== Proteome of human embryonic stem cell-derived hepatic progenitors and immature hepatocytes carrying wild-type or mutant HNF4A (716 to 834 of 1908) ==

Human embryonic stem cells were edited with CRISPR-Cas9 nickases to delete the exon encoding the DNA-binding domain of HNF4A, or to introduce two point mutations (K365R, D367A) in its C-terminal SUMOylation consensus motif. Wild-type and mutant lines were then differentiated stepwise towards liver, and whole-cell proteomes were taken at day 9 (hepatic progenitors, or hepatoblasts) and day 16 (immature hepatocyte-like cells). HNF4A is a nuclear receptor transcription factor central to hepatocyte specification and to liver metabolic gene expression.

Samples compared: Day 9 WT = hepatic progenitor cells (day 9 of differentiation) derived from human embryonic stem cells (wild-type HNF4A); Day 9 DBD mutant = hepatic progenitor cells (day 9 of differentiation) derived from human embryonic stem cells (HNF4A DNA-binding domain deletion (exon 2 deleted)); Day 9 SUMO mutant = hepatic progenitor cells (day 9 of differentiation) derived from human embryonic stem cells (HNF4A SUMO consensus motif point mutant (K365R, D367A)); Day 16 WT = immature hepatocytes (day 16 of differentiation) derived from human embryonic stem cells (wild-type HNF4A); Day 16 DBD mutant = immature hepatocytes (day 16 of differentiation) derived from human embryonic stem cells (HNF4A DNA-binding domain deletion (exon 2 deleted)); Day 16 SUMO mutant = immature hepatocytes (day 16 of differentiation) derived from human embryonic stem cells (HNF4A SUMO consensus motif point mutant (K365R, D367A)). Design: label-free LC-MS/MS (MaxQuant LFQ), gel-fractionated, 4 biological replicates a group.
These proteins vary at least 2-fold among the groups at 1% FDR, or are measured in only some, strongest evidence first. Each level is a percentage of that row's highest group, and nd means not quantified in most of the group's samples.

PCBD1 (Pterin-4-alpha-carbinolamine dehydratase): Day 9 WT = 47, Day 9 DBD mutant = 100, Day 9 SUMO mutant = 59, Day 16 WT = 34, Day 16 DBD mutant = 80, Day 16 SUMO mutant = 49; HSP90B1 (Endoplasmin): Day 9 WT = 100, Day 9 DBD mutant = 45, Day 9 SUMO mutant = 77, Day 16 WT = 84, Day 16 DBD mutant = 53, Day 16 SUMO mutant = 67; MOV10 (Helicase MOV-10): Day 9 WT = 88, Day 9 DBD mutant = 37, Day 9 SUMO mutant = 100, Day 16 WT = 44, Day 16 DBD mutant = 37, Day 16 SUMO mutant = 57; DNPEP (Aspartyl aminopeptidase): Day 9 WT = 46, Day 9 DBD mutant = 36, Day 9 SUMO mutant = 38, Day 16 WT = 73, Day 16 DBD mutant = 32, Day 16 SUMO mutant = 100; POLR1C (DNA-directed RNA polymerases I and III subunit RPAC1): Day 9 WT = 75, Day 9 DBD mutant = 100, Day 9 SUMO mutant = 73, Day 16 WT = 33, Day 16 DBD mutant = 55, Day 16 SUMO mutant = 43; ABCG2 (Broad substrate specificity ATP-binding cassette transporter ABCG2): Day 9 WT = 40, Day 9 DBD mutant = 22, Day 9 SUMO mutant = 25, Day 16 WT = 66, Day 16 DBD mutant = 100, Day 16 SUMO mutant = 42; BET1L (BET1-like protein): Day 9 WT = 100, Day 9 DBD mutant = 70, Day 9 SUMO mutant = 97, Day 16 WT = 23, Day 16 DBD mutant = 23, Day 16 SUMO mutant = 25; PFKP (ATP-dependent 6-phosphofructokinase, platelet type): Day 9 WT = 45, Day 9 DBD mutant = 46, Day 9 SUMO mutant = 41, Day 16 WT = 66, Day 16 DBD mutant = 83, Day 16 SUMO mutant = 100; CPVL (Probable serine carboxypeptidase CPVL): Day 9 WT = 49, Day 9 DBD mutant = 69, Day 9 SUMO mutant = 40, Day 16 WT = 95, Day 16 DBD mutant = 81, Day 16 SUMO mutant = 100; CISD2 (CDGSH iron-sulfur domain-containing protein 2): Day 9 WT = 100, Day 9 DBD mutant = 87, Day 9 SUMO mutant = 84, Day 16 WT = 67, Day 16 DBD mutant = 36, Day 16 SUMO mutant = 55; LAMB2 (Laminin subunit beta-2): Day 9 WT = 84, Day 9 DBD mutant = 19, Day 9 SUMO mutant = 57, Day 16 WT = 100, Day 16 DBD mutant = 32, Day 16 SUMO mutant = 73; SERPINE2 (Glia-derived nexin): Day 9 WT = 100, Day 9 DBD mutant = 43, Day 9 SUMO mutant = 60, Day 16 WT = 27, Day 16 DBD mutant = 61, Day 16 SUMO mutant = 63; CTNNA1 (Catenin alpha-1): Day 9 WT = 53, Day 9 DBD mutant = 46, Day 9 SUMO mutant = 45, Day 16 WT = 92, Day 16 DBD mutant = 71, Day 16 SUMO mutant = 100; LAMTOR4 (Ragulator complex protein LAMTOR4): Day 9 WT = 33, Day 9 DBD mutant = 24, Day 9 SUMO mutant = 25, Day 16 WT = 100, Day 16 DBD mutant = 71, Day 16 SUMO mutant = 77; ATP6V0D1 (V-type proton ATPase subunit d 1): Day 9 WT = 76, Day 9 DBD mutant = 34, Day 9 SUMO mutant = 57, Day 16 WT = 100, Day 16 DBD mutant = 53, Day 16 SUMO mutant = 68.
CAMK2D (Calcium/calmodulin-dependent protein kinase type II subunit delta): Day 9 WT = 81, Day 9 DBD mutant = 42, Day 9 SUMO mutant = 100, Day 16 WT = 38, Day 16 DBD mutant = 38, Day 16 SUMO mutant = 56; ASL (Argininosuccinate lyase): Day 9 WT = 41, Day 9 DBD mutant = 20, Day 9 SUMO mutant = 34, Day 16 WT = 100, Day 16 DBD mutant = 30, Day 16 SUMO mutant = 42; ATP11A (Phospholipid-transporting ATPase IH): Day 9 WT = 30, Day 9 DBD mutant = 27, Day 9 SUMO mutant = 30, Day 16 WT = 100, Day 16 DBD mutant = 54, Day 16 SUMO mutant = 48; FXN (Frataxin, mitochondrial): Day 9 WT = 57, Day 9 DBD mutant = 35, Day 9 SUMO mutant = 44, Day 16 WT = 97, Day 16 DBD mutant = 56, Day 16 SUMO mutant = 100; B4DLN1 (Mitochondrial dicarboxylate carrier): Day 9 WT = 52, Day 9 DBD mutant = 29, Day 9 SUMO mutant = 34, Day 16 WT = 100, Day 16 DBD mutant = 49, Day 16 SUMO mutant = 69; COPB2 (Coatomer subunit beta'): Day 9 WT = 100, Day 9 DBD mutant = 58, Day 9 SUMO mutant = 85, Day 16 WT = 38, Day 16 DBD mutant = 51, Day 16 SUMO mutant = 37; DHODH (Dihydroorotate dehydrogenase (quinone), mitochondrial): Day 9 WT = 54, Day 9 DBD mutant = 32, Day 9 SUMO mutant = 52, Day 16 WT = 100, Day 16 DBD mutant = 42, Day 16 SUMO mutant = 66; FSCN1 (Fascin): Day 9 WT = 51, Day 9 DBD mutant = 100, Day 9 SUMO mutant = 79, Day 16 WT = 41, Day 16 DBD mutant = 58, Day 16 SUMO mutant = 63; ANP32B (Acidic leucine-rich nuclear phosphoprotein 32 family member B): Day 9 WT = 37, Day 9 DBD mutant = 67, Day 9 SUMO mutant = 42, Day 16 WT = 45, Day 16 DBD mutant = 100, Day 16 SUMO mutant = 54; PYGL (Glycogen phosphorylase, liver form): Day 9 WT = 90, Day 9 DBD mutant = 42, Day 9 SUMO mutant = 62, Day 16 WT = 100, Day 16 DBD mutant = 57, Day 16 SUMO mutant = 56; ITPA (Inosine triphosphate pyrophosphatase): Day 9 WT = 42, Day 9 DBD mutant = 100, Day 9 SUMO mutant = 63, Day 16 WT = 31, Day 16 DBD mutant = 71, Day 16 SUMO mutant = 40; RPL22 (Large ribosomal subunit protein eL22): Day 9 WT = 93, Day 9 DBD mutant = 73, Day 9 SUMO mutant = 100, Day 16 WT = 32, Day 16 DBD mutant = 54, Day 16 SUMO mutant = 54; CARS1 (Cysteine--tRNA ligase, cytoplasmic): Day 9 WT = 43, Day 9 DBD mutant = 44, Day 9 SUMO mutant = 48, Day 16 WT = 75, Day 16 DBD mutant = 100, Day 16 SUMO mutant = 79; PIP4K2C (Phosphatidylinositol 5-phosphate 4-kinase type-2 gamma): Day 9 WT = 22, Day 9 DBD mutant = 38, Day 9 SUMO mutant = 29, Day 16 WT = nd, Day 16 DBD mutant = 100, Day 16 SUMO mutant = 28; AIDA (Axin interactor, dorsalization-associated protein): Day 9 WT = 56, Day 9 DBD mutant = 100, Day 9 SUMO mutant = 60, Day 16 WT = 32, Day 16 DBD mutant = 56, Day 16 SUMO mutant = 48.
MVD (Diphosphomevalonate decarboxylase): Day 9 WT = 100, Day 9 DBD mutant = 35, Day 9 SUMO mutant = 95, Day 16 WT = 34, Day 16 DBD mutant = nd, Day 16 SUMO mutant = 25; DCPS (m7GpppX diphosphatase): Day 9 WT = 65, Day 9 DBD mutant = 100, Day 9 SUMO mutant = 48, Day 16 WT = 31, Day 16 DBD mutant = 66, Day 16 SUMO mutant = 39; TXNL1 (Thioredoxin-like protein 1): Day 9 WT = 89, Day 9 DBD mutant = 100, Day 9 SUMO mutant = 92, Day 16 WT = 44, Day 16 DBD mutant = 56, Day 16 SUMO mutant = 46; NAGA (Alpha-N-acetylgalactosaminidase): Day 9 WT = 28, Day 9 DBD mutant = 32, Day 9 SUMO mutant = 26, Day 16 WT = 100, Day 16 DBD mutant = 81, Day 16 SUMO mutant = 88; TP53BP1 (TP53-binding protein 1): Day 9 WT = 42, Day 9 DBD mutant = 100, Day 9 SUMO mutant = 41, Day 16 WT = 52, Day 16 DBD mutant = 51, Day 16 SUMO mutant = 57; GFM1 (Elongation factor G, mitochondrial): Day 9 WT = 91, Day 9 DBD mutant = 38, Day 9 SUMO mutant = 71, Day 16 WT = 100, Day 16 DBD mutant = 38, Day 16 SUMO mutant = 68; TLN2 (Talin-2): Day 9 WT = 62, Day 9 DBD mutant = 100, Day 9 SUMO mutant = 92, Day 16 WT = 45, Day 16 DBD mutant = 60, Day 16 SUMO mutant = 58; EPHA2 (Ephrin type-A receptor 2): Day 9 WT = nd, Day 9 DBD mutant = nd, Day 9 SUMO mutant = nd, Day 16 WT = 31, Day 16 DBD mutant = 100, Day 16 SUMO mutant = 26; GLO1 (Lactoylglutathione lyase): Day 9 WT = 75, Day 9 DBD mutant = 100, Day 9 SUMO mutant = 86, Day 16 WT = 41, Day 16 DBD mutant = 73, Day 16 SUMO mutant = 50; MCUR1 (Mitochondrial calcium uniporter regulator 1): Day 9 WT = 61, Day 9 DBD mutant = 33, Day 9 SUMO mutant = 64, Day 16 WT = 100, Day 16 DBD mutant = 53, Day 16 SUMO mutant = 76; TPM1 (Tropomyosin alpha-1 chain): Day 9 WT = 65, Day 9 DBD mutant = 39, Day 9 SUMO mutant = 34, Day 16 WT = 70, Day 16 DBD mutant = 58, Day 16 SUMO mutant = 100; RAB21 (Ras-related protein Rab-21): Day 9 WT = 29, Day 9 DBD mutant = 29, Day 9 SUMO mutant = 36, Day 16 WT = 98, Day 16 DBD mutant = 100, Day 16 SUMO mutant = 50; AGL (Glycogen debranching enzyme): Day 9 WT = 43, Day 9 DBD mutant = 100, Day 9 SUMO mutant = 71, Day 16 WT = 55, Day 16 DBD mutant = 69, Day 16 SUMO mutant = 67; ALDH4A1 (Delta-1-pyrroline-5-carboxylate dehydrogenase, mitochondrial): Day 9 WT = 100, Day 9 DBD mutant = 29, Day 9 SUMO mutant = 32, Day 16 WT = 89, Day 16 DBD mutant = 51, Day 16 SUMO mutant = 74; ATP5MG (ATP synthase F(0) complex subunit g, mitochondrial): Day 9 WT = 60, Day 9 DBD mutant = 37, Day 9 SUMO mutant = 55, Day 16 WT = 100, Day 16 DBD mutant = 47, Day 16 SUMO mutant = 76.
SCD5 (Stearoyl-CoA desaturase 5): Day 9 WT = 41, Day 9 DBD mutant = 46, Day 9 SUMO mutant = 100, Day 16 WT = 16, Day 16 DBD mutant = nd, Day 16 SUMO mutant = nd; SDSL (Serine dehydratase-like): Day 9 WT = 26, Day 9 DBD mutant = 60, Day 9 SUMO mutant = 38, Day 16 WT = 72, Day 16 DBD mutant = 100, Day 16 SUMO mutant = 67; RPL38 (Large ribosomal subunit protein eL38): Day 9 WT = 82, Day 9 DBD mutant = 87, Day 9 SUMO mutant = 100, Day 16 WT = 35, Day 16 DBD mutant = 48, Day 16 SUMO mutant = 48; GOT2 (Aspartate aminotransferase, mitochondrial): Day 9 WT = 70, Day 9 DBD mutant = 42, Day 9 SUMO mutant = 61, Day 16 WT = 100, Day 16 DBD mutant = 48, Day 16 SUMO mutant = 77; AGRN (Agrin): Day 9 WT = 31, Day 9 DBD mutant = 27, Day 9 SUMO mutant = 24, Day 16 WT = 58, Day 16 DBD mutant = 100, Day 16 SUMO mutant = 64; AGPS (Alkyldihydroxyacetonephosphate synthase, peroxisomal): Day 9 WT = 70, Day 9 DBD mutant = 39, Day 9 SUMO mutant = 55, Day 16 WT = 100, Day 16 DBD mutant = 49, Day 16 SUMO mutant = 80; RAB1A (Ras-related protein Rab-1A): Day 9 WT = 90, Day 9 DBD mutant = 34, Day 9 SUMO mutant = 100, Day 16 WT = 89, Day 16 DBD mutant = 69, Day 16 SUMO mutant = 85; TUBA1A (Tubulin alpha-1A chain): Day 9 WT = 60, Day 9 DBD mutant = 100, Day 9 SUMO mutant = 71, Day 16 WT = 29, Day 16 DBD mutant = 70, Day 16 SUMO mutant = 51; RDX (Radixin): Day 9 WT = 39, Day 9 DBD mutant = 53, Day 9 SUMO mutant = 43, Day 16 WT = 98, Day 16 DBD mutant = 100, Day 16 SUMO mutant = 75; ECHS1 (Enoyl-CoA hydratase, mitochondrial): Day 9 WT = 96, Day 9 DBD mutant = 49, Day 9 SUMO mutant = 78, Day 16 WT = 100, Day 16 DBD mutant = 43, Day 16 SUMO mutant = 74; CCS (Copper chaperone for superoxide dismutase): Day 9 WT = 100, Day 9 DBD mutant = 68, Day 9 SUMO mutant = 66, Day 16 WT = 46, Day 16 DBD mutant = 39, Day 16 SUMO mutant = 37; IMPA1 (Inositol monophosphatase 1): Day 9 WT = 50, Day 9 DBD mutant = 100, Day 9 SUMO mutant = 61, Day 16 WT = 32, Day 16 DBD mutant = 68, Day 16 SUMO mutant = 42; NDUFAF4 (NADH dehydrogenase [ubiquinone] 1 alpha subcomplex assembly factor 4): Day 9 WT = 56, Day 9 DBD mutant = 28, Day 9 SUMO mutant = 41, Day 16 WT = 100, Day 16 DBD mutant = 53, Day 16 SUMO mutant = 75; ZFR (Zinc finger RNA-binding protein): Day 9 WT = 60, Day 9 DBD mutant = 100, Day 9 SUMO mutant = 44, Day 16 WT = 28, Day 16 DBD mutant = 34, Day 16 SUMO mutant = 43; ACAD9 (Complex I assembly factor ACAD9, mitochondrial): Day 9 WT = 50, Day 9 DBD mutant = 30, Day 9 SUMO mutant = 39, Day 16 WT = 100, Day 16 DBD mutant = 47, Day 16 SUMO mutant = 86.
CBX1 (Chromobox protein homolog 1): Day 9 WT = 41, Day 9 DBD mutant = 58, Day 9 SUMO mutant = 29, Day 16 WT = 67, Day 16 DBD mutant = 100, Day 16 SUMO mutant = 55; ABHD12 (Lysophosphatidylserine lipase ABHD12): Day 9 WT = nd, Day 9 DBD mutant = 24, Day 9 SUMO mutant = 36, Day 16 WT = 97, Day 16 DBD mutant = 38, Day 16 SUMO mutant = 100; XPOT (Exportin-T): Day 9 WT = 35, Day 9 DBD mutant = 57, Day 9 SUMO mutant = 34, Day 16 WT = 65, Day 16 DBD mutant = 100, Day 16 SUMO mutant = 74; RBP1 (Retinol-binding protein 1): Day 9 WT = 35, Day 9 DBD mutant = 100, Day 9 SUMO mutant = 39, Day 16 WT = 30, Day 16 DBD mutant = 78, Day 16 SUMO mutant = 69; FAM114A1 (Protein NOXP20): Day 9 WT = 78, Day 9 DBD mutant = 35, Day 9 SUMO mutant = 72, Day 16 WT = 100, Day 16 DBD mutant = 57, Day 16 SUMO mutant = 87; DLD (Dihydrolipoyl dehydrogenase, mitochondrial): Day 9 WT = 59, Day 9 DBD mutant = 40, Day 9 SUMO mutant = 48, Day 16 WT = 100, Day 16 DBD mutant = 44, Day 16 SUMO mutant = 78; BCL2L1 (Bcl-2-like protein 1): Day 9 WT = 21, Day 9 DBD mutant = 33, Day 9 SUMO mutant = 26, Day 16 WT = 66, Day 16 DBD mutant = 100, Day 16 SUMO mutant = 47; SHPK (Sedoheptulokinase): Day 9 WT = 100, Day 9 DBD mutant = 57, Day 9 SUMO mutant = 85, Day 16 WT = 28, Day 16 DBD mutant = 35, Day 16 SUMO mutant = 45; GNG12 (Guanine nucleotide-binding protein G(I)/G(S)/G(O) subunit gamma-12): Day 9 WT = 35, Day 9 DBD mutant = 28, Day 9 SUMO mutant = 39, Day 16 WT = 100, Day 16 DBD mutant = 63, Day 16 SUMO mutant = 92; ATP5MF (ATP synthase F(0) complex subunit f, mitochondrial): Day 9 WT = 66, Day 9 DBD mutant = 35, Day 9 SUMO mutant = 64, Day 16 WT = 100, Day 16 DBD mutant = 44, Day 16 SUMO mutant = 81; UBE2H (Ubiquitin-conjugating enzyme E2 H): Day 9 WT = 87, Day 9 DBD mutant = 56, Day 9 SUMO mutant = 78, Day 16 WT = 32, Day 16 DBD mutant = 100, Day 16 SUMO mutant = 41; IPO9 (Importin-9): Day 9 WT = 27, Day 9 DBD mutant = 100, Day 9 SUMO mutant = 25, Day 16 WT = 14, Day 16 DBD mutant = 33, Day 16 SUMO mutant = 21; IDI1 (Isopentenyl-diphosphate Delta-isomerase 1): Day 9 WT = 100, Day 9 DBD mutant = 25, Day 9 SUMO mutant = 75, Day 16 WT = nd, Day 16 DBD mutant = nd, Day 16 SUMO mutant = 20; SPTBN1 (Spectrin beta chain, non-erythrocytic 1): Day 9 WT = 48, Day 9 DBD mutant = 100, Day 9 SUMO mutant = 95, Day 16 WT = 41, Day 16 DBD mutant = 62, Day 16 SUMO mutant = 57; VIL1 (Villin-1): Day 9 WT = 72, Day 9 DBD mutant = nd, Day 9 SUMO mutant = 45, Day 16 WT = 100, Day 16 DBD mutant = nd, Day 16 SUMO mutant = 37.
PPL (Periplakin): Day 9 WT = 47, Day 9 DBD mutant = 67, Day 9 SUMO mutant = 44, Day 16 WT = 85, Day 16 DBD mutant = 64, Day 16 SUMO mutant = 100; AHNAK (Neuroblast differentiation-associated protein AHNAK): Day 9 WT = 69, Day 9 DBD mutant = 42, Day 9 SUMO mutant = 61, Day 16 WT = 98, Day 16 DBD mutant = 81, Day 16 SUMO mutant = 100; PFDN6 (Prefoldin subunit 6): Day 9 WT = 99, Day 9 DBD mutant = 84, Day 9 SUMO mutant = 54, Day 16 WT = 23, Day 16 DBD mutant = 100, Day 16 SUMO mutant = 43; PPP2R1B (Serine/threonine-protein phosphatase 2A 65 kDa regulatory subunit A beta isoform): Day 9 WT = 66, Day 9 DBD mutant = 100, Day 9 SUMO mutant = 95, Day 16 WT = 38, Day 16 DBD mutant = 47, Day 16 SUMO mutant = 33; HSPE1 (10 kDa heat shock protein, mitochondrial): Day 9 WT = 66, Day 9 DBD mutant = 36, Day 9 SUMO mutant = 47, Day 16 WT = 100, Day 16 DBD mutant = 63, Day 16 SUMO mutant = 78; FAM169A (Soluble lamin-associated protein of 75 kDa): Day 9 WT = 35, Day 9 DBD mutant = 60, Day 9 SUMO mutant = 45, Day 16 WT = 68, Day 16 DBD mutant = 100, Day 16 SUMO mutant = 76; BAX (Apoptosis regulator BAX): Day 9 WT = 44, Day 9 DBD mutant = 100, Day 9 SUMO mutant = 75, Day 16 WT = 41, Day 16 DBD mutant = 85, Day 16 SUMO mutant = 56; POR (NADPH--cytochrome P450 reductase): Day 9 WT = 49, Day 9 DBD mutant = 40, Day 9 SUMO mutant = 46, Day 16 WT = 100, Day 16 DBD mutant = 51, Day 16 SUMO mutant = 53; CTBP2 (C-terminal-binding protein 2): Day 9 WT = 78, Day 9 DBD mutant = 100, Day 9 SUMO mutant = 91, Day 16 WT = nd, Day 16 DBD mutant = 75, Day 16 SUMO mutant = 25; NHERF1 (Na(+)/H(+) exchange regulatory cofactor NHE-RF1): Day 9 WT = 100, Day 9 DBD mutant = 36, Day 9 SUMO mutant = 73, Day 16 WT = 72, Day 16 DBD mutant = 54, Day 16 SUMO mutant = 50; RHEB (GTP-binding protein Rheb): Day 9 WT = 43, Day 9 DBD mutant = 35, Day 9 SUMO mutant = 44, Day 16 WT = 68, Day 16 DBD mutant = 100, Day 16 SUMO mutant = 80; PIN1 (Peptidyl-prolyl cis-trans isomerase NIMA-interacting 1): Day 9 WT = 56, Day 9 DBD mutant = 100, Day 9 SUMO mutant = 57, Day 16 WT = 36, Day 16 DBD mutant = 79, Day 16 SUMO mutant = 46; RUVBL1 (RuvB-like 1): Day 9 WT = 64, Day 9 DBD mutant = 100, Day 9 SUMO mutant = 66, Day 16 WT = 35, Day 16 DBD mutant = 56, Day 16 SUMO mutant = 42; CLCN3 (H(+)/Cl(-) exchange transporter 3): Day 9 WT = 39, Day 9 DBD mutant = 34, Day 9 SUMO mutant = 32, Day 16 WT = 100, Day 16 DBD mutant = 61, Day 16 SUMO mutant = 48; PLOD3 (Multifunctional procollagen lysine hydroxylase and glycosyltransferase LH3): Day 9 WT = 71, Day 9 DBD mutant = 35, Day 9 SUMO mutant = 87, Day 16 WT = 100, Day 16 DBD mutant = 96, Day 16 SUMO mutant = 90.
GMPS (GMP synthase [glutamine-hydrolyzing]): Day 9 WT = 76, Day 9 DBD mutant = 100, Day 9 SUMO mutant = 68, Day 16 WT = 40, Day 16 DBD mutant = 58, Day 16 SUMO mutant = 47; POGLUT3 (Protein O-glucosyltransferase 3): Day 9 WT = 100, Day 9 DBD mutant = 28, Day 9 SUMO mutant = 64, Day 16 WT = 33, Day 16 DBD mutant = 31, Day 16 SUMO mutant = 35; CANX (Calnexin): Day 9 WT = 75, Day 9 DBD mutant = 40, Day 9 SUMO mutant = 56, Day 16 WT = 100, Day 16 DBD mutant = 70, Day 16 SUMO mutant = 71; ATP5F1C (ATP synthase F(1) complex subunit gamma, mitochondrial): Day 9 WT = 76, Day 9 DBD mutant = 39, Day 9 SUMO mutant = 61, Day 16 WT = 100, Day 16 DBD mutant = 47, Day 16 SUMO mutant = 68; SQOR (Sulfide:quinone oxidoreductase, mitochondrial): Day 9 WT = nd, Day 9 DBD mutant = nd, Day 9 SUMO mutant = nd, Day 16 WT = 100, Day 16 DBD mutant = 31, Day 16 SUMO mutant = 77; PYM1 (Partner of Y14 and mago): Day 9 WT = 92, Day 9 DBD mutant = 94, Day 9 SUMO mutant = 100, Day 16 WT = 38, Day 16 DBD mutant = 55, Day 16 SUMO mutant = 52; NAPA (Alpha-soluble NSF attachment protein): Day 9 WT = 58, Day 9 DBD mutant = 42, Day 9 SUMO mutant = 55, Day 16 WT = 100, Day 16 DBD mutant = 65, Day 16 SUMO mutant = 93; FUBP1 (Far upstream element-binding protein 1): Day 9 WT = 58, Day 9 DBD mutant = 100, Day 9 SUMO mutant = 51, Day 16 WT = 44, Day 16 DBD mutant = 69, Day 16 SUMO mutant = 51; COX4I1 (Cytochrome c oxidase subunit 4 isoform 1, mitochondrial): Day 9 WT = 63, Day 9 DBD mutant = 34, Day 9 SUMO mutant = 56, Day 16 WT = 100, Day 16 DBD mutant = 52, Day 16 SUMO mutant = 57; DPYSL2 (Dihydropyrimidinase-related protein 2): Day 9 WT = 48, Day 9 DBD mutant = 69, Day 9 SUMO mutant = 40, Day 16 WT = 100, Day 16 DBD mutant = 73, Day 16 SUMO mutant = 83; IARS2 (Isoleucine--tRNA ligase, mitochondrial): Day 9 WT = 65, Day 9 DBD mutant = 41, Day 9 SUMO mutant = 56, Day 16 WT = 100, Day 16 DBD mutant = 61, Day 16 SUMO mutant = 78; NDUFAF2 (NADH dehydrogenase [ubiquinone] 1 alpha subcomplex assembly factor 2): Day 9 WT = 41, Day 9 DBD mutant = 29, Day 9 SUMO mutant = 46, Day 16 WT = 100, Day 16 DBD mutant = 58, Day 16 SUMO mutant = 76; UROD (Uroporphyrinogen decarboxylase): Day 9 WT = 82, Day 9 DBD mutant = 100, Day 9 SUMO mutant = 93, Day 16 WT = 36, Day 16 DBD mutant = 35, Day 16 SUMO mutant = 43; SEC24A (Protein transport protein Sec24A): Day 9 WT = 100, Day 9 DBD mutant = 51, Day 9 SUMO mutant = 76, Day 16 WT = 46, Day 16 DBD mutant = 27, Day 16 SUMO mutant = 36; IARS1 (Isoleucine--tRNA ligase, cytoplasmic): Day 9 WT = 95, Day 9 DBD mutant = 100, Day 9 SUMO mutant = 88, Day 16 WT = 31, Day 16 DBD mutant = 74, Day 16 SUMO mutant = 46.
ACYP1 (Acylphosphatase-1): Day 9 WT = 44, Day 9 DBD mutant = 62, Day 9 SUMO mutant = 23, Day 16 WT = 22, Day 16 DBD mutant = 100, Day 16 SUMO mutant = 38; PLBD1 (Phospholipase B-like 1): Day 9 WT = nd, Day 9 DBD mutant = 35, Day 9 SUMO mutant = 39, Day 16 WT = 76, Day 16 DBD mutant = 60, Day 16 SUMO mutant = 100; SURF4 (Surfeit locus protein 4): Day 9 WT = 80, Day 9 DBD mutant = 35, Day 9 SUMO mutant = 100, Day 16 WT = 98, Day 16 DBD mutant = 67, Day 16 SUMO mutant = 53; IGF2BP1 (Insulin-like growth factor 2 mRNA-binding protein 1): Day 9 WT = 74, Day 9 DBD mutant = 81, Day 9 SUMO mutant = 100, Day 16 WT = 35, Day 16 DBD mutant = 60, Day 16 SUMO mutant = 58; ANP32A (Acidic leucine-rich nuclear phosphoprotein 32 family member A): Day 9 WT = 47, Day 9 DBD mutant = 62, Day 9 SUMO mutant = 39, Day 16 WT = 45, Day 16 DBD mutant = 100, Day 16 SUMO mutant = 58; FXR1 (RNA-binding protein FXR1): Day 9 WT = 83, Day 9 DBD mutant = 100, Day 9 SUMO mutant = 81, Day 16 WT = 32, Day 16 DBD mutant = 52, Day 16 SUMO mutant = 61; ABHD10 (Palmitoyl-protein thioesterase ABHD10, mitochondrial): Day 9 WT = 62, Day 9 DBD mutant = 39, Day 9 SUMO mutant = 60, Day 16 WT = 100, Day 16 DBD mutant = 39, Day 16 SUMO mutant = 64; FMO5 (Flavin-containing monooxygenase 5): Day 9 WT = 20, Day 9 DBD mutant = nd, Day 9 SUMO mutant = nd, Day 16 WT = 100, Day 16 DBD mutant = nd, Day 16 SUMO mutant = 24; GNL1 (Guanine nucleotide-binding protein-like 1): Day 9 WT = 80, Day 9 DBD mutant = 100, Day 9 SUMO mutant = 78, Day 16 WT = 37, Day 16 DBD mutant = 80, Day 16 SUMO mutant = 63; PCNP (PEST proteolytic signal-containing nuclear protein): Day 9 WT = 30, Day 9 DBD mutant = 50, Day 9 SUMO mutant = 35, Day 16 WT = 54, Day 16 DBD mutant = 100, Day 16 SUMO mutant = 29; LPCAT3 (Lysophospholipid acyltransferase 5): Day 9 WT = 59, Day 9 DBD mutant = 36, Day 9 SUMO mutant = 75, Day 16 WT = 100, Day 16 DBD mutant = 38, Day 16 SUMO mutant = 69; BAG6 (Large proline-rich protein BAG6): Day 9 WT = 98, Day 9 DBD mutant = 100, Day 9 SUMO mutant = 76, Day 16 WT = 30, Day 16 DBD mutant = 61, Day 16 SUMO mutant = 48; SH3GL1 (Endophilin-A2): Day 9 WT = 60, Day 9 DBD mutant = 29, Day 9 SUMO mutant = 53, Day 16 WT = 78, Day 16 DBD mutant = 100, Day 16 SUMO mutant = 81; MAP2K4 (Dual specificity mitogen-activated protein kinase kinase 4): Day 9 WT = 70, Day 9 DBD mutant = 100, Day 9 SUMO mutant = 91, Day 16 WT = 31, Day 16 DBD mutant = 49, Day 16 SUMO mutant = 46.